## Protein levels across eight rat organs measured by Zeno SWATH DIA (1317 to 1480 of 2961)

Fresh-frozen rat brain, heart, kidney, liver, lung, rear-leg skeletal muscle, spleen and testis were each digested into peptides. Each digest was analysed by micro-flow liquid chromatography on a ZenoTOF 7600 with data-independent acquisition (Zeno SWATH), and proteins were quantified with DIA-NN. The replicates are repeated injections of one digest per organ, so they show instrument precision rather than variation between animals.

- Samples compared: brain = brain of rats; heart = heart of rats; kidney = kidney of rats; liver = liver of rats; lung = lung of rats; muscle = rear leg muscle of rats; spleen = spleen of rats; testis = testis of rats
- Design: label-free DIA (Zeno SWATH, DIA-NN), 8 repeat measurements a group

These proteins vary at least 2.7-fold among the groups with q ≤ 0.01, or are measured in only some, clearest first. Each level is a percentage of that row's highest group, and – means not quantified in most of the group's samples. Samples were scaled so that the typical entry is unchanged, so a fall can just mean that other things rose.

| gene name | name | brain | heart | kidney | liver | lung | muscle | spleen | testis |
| --- | --- | --- | --- | --- | --- | --- | --- | --- | --- |
| Cspg4 | Chondroitin sulfate proteoglycan 4 | 30 | 77 | 13 | 9 | 100 | 42 | 18 | 23 |
| Hdac1 | Histone deacetylase 1 | 28 | 18 | 34 | 20 | 79 | – | 83 | 100 |
| Tpt1 | Translationally-controlled tumor protein | 26 | 42 | 27 | 41 | 18 | 100 | 38 | 26 |
| Sugt1 | Protein SGT1 homolog | 39 | 25 | 18 | 23 | 25 | 26 | 33 | 100 |
| Dnm1 | Dynamin-1 | 100 | – | 5 | – | 1 | 2 | – | 4 |
| Stmn2 | Stathmin-2 | 100 | – | 10 | – | 13 | – | 75 | 53 |
| Nono | Non-POU domain-containing octamer-binding protein | 47 | 30 | 50 | 36 | 85 | 18 | 100 | 41 |
| Tbcel | Tubulin-specific chaperone cofactor E-like protein | 18 | – | 15 | 13 | 17 | – | 15 | 100 |
| Itih3 | Inter-alpha-trypsin inhibitor heavy chain H3 | 30 | 100 | 18 | 38 | 52 | 26 | 22 | 35 |
| Hp1bp3 | Heterochromatin protein 1-binding protein 3 | 56 | 39 | 53 | 19 | 83 | 23 | 100 | 22 |
| Hdhd2 | Haloacid dehalogenase-like hydrolase domain-containing protein 2 | 100 | 25 | 37 | 19 | 27 | 54 | 25 | 100 |
| Osbpl1a | Oxysterol-binding protein-related protein 1 | 100 | 18 | 30 | 14 | 16 | – | 14 | 10 |
| Trap1 | Heat shock protein 75 kDa, mitochondrial | 52 | 63 | 76 | 100 | 19 | 36 | 21 | 48 |
| Gusb | Beta-glucuronidase | – | – | 22 | 100 | 20 | – | 45 | 9 |
| Itga7 | Integrin alpha-7 | 11 | 100 | – | – | – | 31 | – | 3 |
| Ubr5 | E3 ubiquitin-protein ligase UBR5 | 100 | – | – | – | – | – | 3 | 6 |
| Aars1 | Alanine--tRNA ligase, cytoplasmic | 78 | 19 | 44 | 100 | 28 | 31 | 32 | 43 |
| Ppp2ca | Serine/threonine-protein phosphatase 2A catalytic subunit alpha isoform | 100 | 38 | 23 | 19 | 32 | 46 | 24 | 28 |
| Pitpna | Phosphatidylinositol transfer protein alpha isoform | 100 | 30 | 23 | 19 | 40 | 29 | 35 | 26 |
| Snrnp200 | U5 small nuclear ribonucleoprotein 200 kDa helicase | 27 | 19 | 31 | 26 | 49 | 20 | 63 | 100 |
| Gpsm1 | G-protein-signaling modulator 1 | 11 | 100 | – | – | 3 | – | 4 | 8 |
| Hsd17b11 | Estradiol 17-beta-dehydrogenase 11 | 10 | – | 8 | 100 | 22 | – | 8 | 30 |
| Apoh | Beta-2-glycoprotein 1 | 25 | 100 | 41 | 53 | 43 | 31 | 19 | 36 |
| Vamp3 | Vesicle-associated membrane protein 3 | 15 | 100 | 27 | 17 | 54 | 42 | 52 | 41 |
| Aadat | Kynurenine/alpha-aminoadipate aminotransferase, mitochondrial | 1 | 1 | 100 | 17 | – | – | – | 2 |
| Rpl27 | Large ribosomal subunit protein eL27 | 29 | 19 | 42 | 100 | 39 | 51 | 42 | 52 |
| Pmpca | Mitochondrial-processing peptidase subunit alpha | 44 | 100 | 63 | 64 | 19 | 59 | 24 | 83 |
| Rbmxl1 | RNA binding motif protein, X-linked-like-1 | 58 | 19 | 25 | 28 | 79 | – | 100 | 83 |
| Gne | Bifunctional UDP-N-acetylglucosamine 2-epimerase/N-acetylmannosamine kinase | – | – | 3 | 100 | 5 | – | 5 | – |
| Prune1 | Exopolyphosphatase PRUNE1 | 100 | 56 | 28 | 19 | 30 | 53 | 32 | 40 |
| Arpc2 | Actin-related protein 2/3 complex subunit 2 | 100 | 23 | 52 | 35 | 68 | 19 | 89 | 23 |
| Diaph1 | Protein diaphanous homolog 1 | 28 | 19 | 49 | 58 | 100 | 44 | 56 | 47 |
| Sec31a | Protein transport protein Sec31A | 42 | 28 | 82 | 100 | 76 | 19 | 47 | 57 |
| Plvap | Plasmalemma vesicle-associated protein | – | – | 24 | – | 100 | – | 12 | – |
| Reep5 | Receptor expression-enhancing protein 5 | 75 | 100 | 19 | 23 | 43 | 56 | 19 | 25 |
| Arhgef2 | Rho guanine nucleotide exchange factor 2 | 100 | 17 | 8 | 18 | 33 | – | 42 | 18 |
| Numb | Protein numb homolog | 48 | 27 | 34 | 47 | 60 | 100 | 23 | 16 |
| Hnrnpa2b1 | Heterogeneous nuclear ribonucleoproteins A2/B1 | 39 | 36 | 52 | 50 | 56 | 19 | 100 | 76 |
| Cdipt | CDP-diacylglycerol--inositol 3-phosphatidyltransferase | 100 | 22 | 24 | 23 | 76 | 22 | 18 | 10 |
| Gna13 | Guanine nucleotide-binding protein subunit alpha-13 | 100 | 28 | 56 | 19 | 92 | – | 48 | 22 |
| Ppp1r7 | Protein phosphatase 1 regulatory subunit 7 | 100 | 25 | 19 | 19 | 26 | 25 | 28 | 91 |
| Clpb | Mitochondrial disaggregase | 52 | 100 | 76 | 73 | 19 | 80 | 19 | 90 |
| Steap4 | Metalloreductase STEAP4 | – | 19 | 16 | 100 | – | 28 | – | 5 |
| Rpl24 | Large ribosomal subunit protein eL24 | 19 | 32 | 41 | 100 | 31 | 46 | 68 | 34 |
| Pak2 | Serine/threonine-protein kinase PAK 2 | 51 | 30 | 36 | 23 | 61 | 19 | 100 | 21 |
| Src | Proto-oncogene tyrosine-protein kinase Src | 100 | 15 | 37 | 11 | 91 | – | 45 | 69 |
| Dlg2 | Disks large homolog 2 | 100 | – | 3 | – | – | – | – | – |
| Tmx2 | Thioredoxin-related transmembrane protein 2 | 100 | 48 | 45 | 30 | 13 | 33 | 22 | 20 |
| Calu | Calumenin | 19 | 67 | 36 | 100 | 70 | 65 | 91 | 49 |
| Ptk2 | Focal adhesion kinase 1 | 51 | 21 | 48 | 18 | 100 | 25 | 44 | 43 |
| Ywhae | 14-3-3 protein epsilon | 100 | 25 | 24 | 20 | 38 | 49 | 23 | 50 |
| Acp2 | Lysosomal acid phosphatase | 15 | – | 60 | 100 | 19 | – | 72 | 14 |
| Hsd17b7 | 3-keto-steroid reductase/17-beta-hydroxysteroid dehydrogenase 7 | 11 | – | 25 | 78 | – | – | 100 | – |
| Aprt | Adenine phosphoribosyltransferase | 24 | 96 | 69 | 44 | 100 | 32 | 93 | 20 |
| Hmga1 | High mobility group protein HMG-I/HMG-Y | 18 | 100 | 18 | 21 | 39 | – | 64 | 40 |
| Gckr | Glucokinase regulatory protein | – | – | – | 100 | 3 | – | – | – |
| Rock2 | Rho-associated protein kinase 2 | 100 | 62 | 28 | 18 | 64 | 34 | 35 | 19 |
| Siae | Sialate O-acetylesterase | 14 | – | 77 | 92 | 38 | – | 28 | 100 |
| Mpz | Myelin protein P0 | – | – | – | – | 4 | 100 | – | – |
| Purb | Transcriptional regulator protein Pur-beta | 100 | 25 | 33 | 21 | 62 | 27 | 34 | 19 |
| Eef1a2 | Elongation factor 1-alpha 2 | 12 | 17 | 41 | 100 | 16 | 44 | – | – |
| Dhfr | Dihydrofolate reductase | – | – | 65 | 100 | 8 | – | 25 | 19 |
| Ak3 | GTP:AMP phosphotransferase AK3, mitochondrial | 20 | 88 | 100 | 59 | 34 | 43 | 21 | 21 |
| Rpl5 | Large ribosomal subunit protein uL18 | 20 | 35 | 41 | 100 | 32 | 37 | 59 | 37 |
| Kif2a | Kinesin-like protein KIF2A | 100 | 21 | 9 | – | 16 | 9 | 29 | 47 |
| Plcb4 | 1-phosphatidylinositol 4,5-bisphosphate phosphodiesterase beta-4 | 24 | 16 | 3 | 5 | 23 | 100 | 8 | 4 |
| Rcn3 | Reticulocalbin-3 | – | 67 | 29 | 13 | 94 | 84 | 100 | 45 |
| Pdcd10 | Programmed cell death protein 10 | 68 | 24 | 59 | 23 | 100 | 20 | 77 | 64 |
| Hnrnpl | Heterogeneous nuclear ribonucleoprotein L | 48 | 34 | 49 | 41 | 55 | 20 | 98 | 100 |
| Necap2 | Adaptin ear-binding coat-associated protein 2 | 21 | – | 26 | 11 | 58 | – | 100 | 30 |
| Dynlrb1 | Dynein light chain roadblock-type 1 | 100 | 37 | 44 | 19 | 51 | 36 | 36 | 27 |
| Rpl31 | Large ribosomal subunit protein eL31 | 20 | 29 | 40 | 100 | 30 | 33 | 55 | 39 |
| Cnbp | CCHC-type zinc finger nucleic acid binding protein | 20 | 50 | 33 | 52 | 39 | 82 | 100 | 100 |
| S100a10 | Protein S100-A10 | – | 43 | 29 | – | 100 | 46 | 30 | 17 |
| Nop58 | Nucleolar protein 58 | 18 | 21 | 35 | 41 | 41 | – | 100 | 43 |
| Jph2 | Junctophilin-2 | – | 80 | – | – | 3 | 100 | – | – |
| S100g | Protein S100-G | – | – | 8 | – | 100 | – | – | – |
| Sumo1 | Small ubiquitin-related modifier 1 | 21 | 20 | 26 | 30 | 25 | 23 | 100 | 52 |
| Map1s | Microtubule-associated protein 1S | 100 | 17 | 14 | – | 31 | – | 50 | 39 |
| Alcam | CD166 antigen | 100 | 9 | 11 | 33 | 79 | – | 9 | 6 |
| Rplp2 | Large ribosomal subunit protein P2 | 20 | 43 | 40 | 100 | 33 | 38 | 85 | 37 |
| Ppp1r2 | Protein phosphatase inhibitor 2 | 40 | 32 | 15 | 19 | 20 | 46 | 27 | 100 |
| Hck | Tyrosine-protein kinase HCK | 100 | 21 | 37 | 13 | 80 | – | 89 | 75 |
| Usp7 | Ubiquitin carboxyl-terminal hydrolase 7 | 28 | 21 | 16 | 13 | 20 | 17 | 32 | 100 |
| P08932 | T-kininogen 2 | – | 100 | 16 | – | 60 | 35 | 11 | 58 |
| Ap1b1 | AP-1 complex subunit beta-1 | 100 | 20 | 84 | 51 | 48 | 21 | 46 | 48 |
| Fcgrt | IgG receptor FcRn large subunit p51 | 11 | 28 | 38 | 100 | 62 | 34 | 85 | 29 |
| Ecm1 | Extracellular matrix protein 1 | – | 72 | 27 | 49 | 100 | 20 | 40 | 25 |
| Dpp3 | Dipeptidyl peptidase 3 | 80 | 20 | 79 | 100 | 67 | 20 | 71 | 61 |
| Ppp4r1 | Serine/threonine-protein phosphatase 4 regulatory subunit 1 | 63 | – | 10 | 8 | 10 | – | 13 | 100 |
| Hnrnpa1 | Heterogeneous nuclear ribonucleoprotein A1 | 43 | 27 | 30 | 24 | 64 | 20 | 100 | 37 |
| Rpl36a | Large ribosomal subunit protein eL42 | 20 | 27 | 38 | 100 | 30 | 26 | 50 | 42 |
| Nolc1 | Nucleolar and coiled-body phosphoprotein 1 | 27 | 20 | 29 | 54 | 25 | – | 100 | 33 |
| Tap2 | Antigen peptide transporter 2 | – | – | 9 | 21 | 90 | – | 100 | – |
| Fkbp4 | Peptidyl-prolyl cis-trans isomerase FKBP4 | 35 | 29 | 35 | 74 | 23 | 20 | 30 | 100 |
| Sec14l2 | SEC14-like protein 2 | 33 | – | – | 100 | 13 | – | 4 | 5 |
| Chtop | Chromatin target of PRMT1 protein | 16 | 26 | 27 | 26 | 30 | 21 | 58 | 100 |
| Ftcd | Formimidoyltransferase-cyclodeaminase | – | – | 1 | 100 | – | – | – | – |
| Ptpn11 | Tyrosine-protein phosphatase non-receptor type 11 | 100 | 85 | 21 | 21 | 41 | 70 | 50 | 27 |
| Top1 | DNA topoisomerase 1 | 20 | 23 | 41 | 33 | 64 | – | 100 | 34 |
| Mvk | Mevalonate kinase | 45 | 13 | 9 | 100 | 11 | – | 9 | 15 |
| Lgals9 | Galectin-9 | 9 | 100 | 9 | 34 | 13 | – | 14 | – |
| Cyp4f1 | Cytochrome P450 4F1 | – | – | 7 | 100 | – | – | – | 8 |
| Ppib | Peptidyl-prolyl cis-trans isomerase B | 26 | 28 | 45 | 100 | 55 | 21 | 51 | 48 |
| Sil1 | Nucleotide exchange factor SIL1 | 5 | – | 9 | 18 | 5 | – | 7 | 100 |
| Cstb | Cystatin-B | 71 | 53 | 100 | 33 | 76 | 21 | 61 | 31 |
| Gps1 | COP9 signalosome complex subunit 1 | 72 | 26 | 30 | 21 | 33 | 57 | 23 | 100 |
| Nt5c3b | 7-methylguanosine phosphate-specific 5'-nucleotidase | 28 | 16 | 19 | 12 | 19 | – | 35 | 100 |
| Pdk1 | [Pyruvate dehydrogenase (acetyl-transferring)] kinase isozyme 1, mitochondrial | 34 | 100 | 5 | 7 | 7 | – | – | 7 |
| Ppp3cb | Serine/threonine-protein phosphatase 2B catalytic subunit beta isoform | 100 | – | – | – | – | 28 | 6 | – |
| Ptpra | Receptor-type tyrosine-protein phosphatase alpha | 100 | – | 28 | 10 | 31 | – | 24 | 7 |
| Snx3 | Sorting nexin-3 | 60 | 21 | 100 | 56 | 58 | 25 | 86 | 48 |
| Scrn1 | Secernin-1 | 100 | – | 2 | – | 2 | – | – | 13 |
| Ldhc | L-lactate dehydrogenase C chain | – | – | <1 | – | – | – | – | 100 |
| Aga | N(4)-(Beta-N-acetylglucosaminyl)-L-asparaginase | 15 | 15 | 100 | 77 | 46 | – | 66 | 16 |
| Acsbg1 | Long-chain-fatty-acid--CoA ligase ACSBG1 | 30 | – | – | – | – | – | 2 | 100 |
| Ran | GTP-binding nuclear protein Ran | 44 | 21 | 29 | 23 | 39 | 23 | 44 | 100 |
| Fau | Small ribosomal subunit protein eS30 | 21 | 44 | 29 | 76 | 29 | 35 | 100 | 29 |
| Cct3 | T-complex protein 1 subunit gamma | 33 | 21 | 28 | 35 | 25 | 27 | 40 | 100 |
| Ubxn1 | UBX domain-containing protein 1 | 18 | 33 | 33 | 37 | 23 | 85 | 62 | 100 |
| Lonp1 | Lon protease homolog, mitochondrial | 52 | 84 | 100 | 98 | 21 | 45 | 26 | 27 |
| Cct5 | T-complex protein 1 subunit epsilon | 35 | 21 | 28 | 35 | 24 | 26 | 40 | 100 |
| Nploc4 | Nuclear protein localization protein 4 homolog | 31 | 45 | 21 | 45 | 24 | 61 | 35 | 100 |
| Irgm | Immunity-related GTPase family M protein | 18 | 25 | 11 | 100 | 96 | – | 98 | 8 |
| Uba3 | NEDD8-activating enzyme E1 catalytic subunit | 41 | 39 | 21 | 22 | 25 | 33 | 16 | 100 |
| Rexo2 | Oligoribonuclease, mitochondrial | 71 | 37 | 14 | 19 | 27 | – | 36 | 100 |
| Hnrnpk | Heterogeneous nuclear ribonucleoprotein K | 47 | 34 | 51 | 48 | 65 | 21 | 100 | 83 |
| Rabggta | Geranylgeranyl transferase type-2 subunit alpha | 100 | 42 | 41 | 48 | 23 | 97 | 22 | 21 |
| Tomm22 | Mitochondrial import receptor subunit TOM22 homolog | 77 | 100 | 63 | 39 | 20 | 55 | 31 | 36 |
| Sts | Steryl-sulfatase | 10 | – | 13 | 100 | – | – | 7 | 20 |
| Psmb3 | Proteasome subunit beta type-3 | 57 | 21 | 33 | 34 | 63 | 44 | 38 | 100 |
| Nek7 | Serine/threonine-protein kinase Nek7 | 46 | 46 | 35 | 20 | 49 | 100 | 59 | 17 |
| Reep6 | Receptor expression-enhancing protein 6 | 9 | 28 | 5 | 100 | – | – | 3 | 50 |
| Prkar1a | cAMP-dependent protein kinase type I-alpha regulatory subunit | 28 | 100 | 21 | 22 | 37 | 55 | 32 | 70 |
| Arfgap2 | ADP-ribosylation factor GTPase-activating protein 2 | 19 | 37 | 32 | 100 | 27 | 38 | 48 | 19 |
| Naga | Alpha-N-acetylgalactosaminidase | 26 | 17 | 86 | 57 | 46 | 34 | 100 | 22 |
| Ppp2r5b | Serine/threonine-protein phosphatase 2A 56 kDa regulatory subunit beta isoform | 100 | 19 | 13 | 11 | 25 | – | 8 | 23 |
| Dctn2 | Dynactin subunit 2 | 100 | 45 | 38 | 21 | 49 | 32 | 45 | 52 |
| Ppp6c | Serine/threonine-protein phosphatase 6 catalytic subunit | 62 | 21 | 31 | 20 | 42 | 35 | 35 | 100 |
| Prkacb | cAMP-dependent protein kinase catalytic subunit beta | 100 | – | 12 | 9 | 25 | – | 14 | 8 |
| Canx | Calnexin | 70 | 30 | 51 | 86 | 64 | 21 | 57 | 100 |
| Ppia | Peptidyl-prolyl cis-trans isomerase A | 78 | 39 | 55 | 75 | 43 | 21 | 100 | 47 |
| Prxl2b | Prostamide/prostaglandin F synthase | 39 | – | 74 | 16 | 8 | 100 | 15 | – |
| Hprt1 | Hypoxanthine-guanine phosphoribosyltransferase | 45 | 100 | 22 | 51 | 22 | 25 | 46 | 49 |
| Itgb3 | Integrin beta-3 | – | 11 | – | 19 | 22 | – | 100 | – |
| Nagk | N-acetyl-D-glucosamine kinase | 31 | 20 | 100 | 28 | 51 | – | 27 | 49 |
| Apoe | Apolipoprotein E | 58 | 95 | 39 | 100 | 64 | 22 | 32 | 29 |
| Tollip | Toll-interacting protein | 100 | 29 | 37 | 23 | 40 | 18 | 29 | 30 |
| Csnk2b | Casein kinase II subunit beta | 100 | 22 | 30 | 25 | 30 | 39 | 39 | 80 |
| Rps12 | Small ribosomal subunit protein eS12 | 22 | 45 | 41 | 100 | 30 | 56 | 86 | 42 |
| Rbmx | RNA-binding motif protein, X chromosome | 67 | 32 | 57 | 43 | 78 | 22 | 100 | 51 |
| Abcb8 | Mitochondrial potassium channel ATP-binding subunit | 82 | 100 | 82 | 26 | – | 73 | – | 10 |
| Abhd16a | Phosphatidylserine lipase ABHD16A | 100 | 59 | 33 | 17 | 31 | 56 | 32 | 48 |
| Cd93 | Complement component C1q receptor | – | 30 | 8 | – | 100 | – | 26 | – |
| Rpl12 | Large ribosomal subunit protein uL11 | 22 | 35 | 44 | 100 | 36 | 40 | 79 | 44 |
| Adam1 | Disintegrin and metalloproteinase domain-containing protein 1 | – | 100 | 26 | – | 7 | – | – | 10 |
| Nenf | Neudesin | 36 | 73 | 24 | 22 | 30 | 34 | 27 | 100 |
| Pecam1 | Platelet endothelial cell adhesion molecule | – | 22 | 16 | 6 | 100 | 14 | 17 | 6 |
| Neu1 | Sialidase-1 | 31 | 28 | 100 | 10 | 11 | – | 13 | 9 |
| Atp6v0c | V-type proton ATPase 16 kDa proteolipid subunit c | 100 | – | 40 | – | – | – | 15 | – |
| Park7 | Parkinson disease protein 7 homolog | 34 | 50 | 38 | 31 | 22 | 100 | 30 | 43 |
| Cbs | Cystathionine beta-synthase | 20 | – | 40 | 100 | – | – | 2 | – |
| Eif6 | Eukaryotic translation initiation factor 6 | 33 | 22 | 64 | 68 | 56 | 30 | 97 | 100 |
| Glyctk | Glycerate kinase | 5 | – | 61 | 100 | – | – | – | 11 |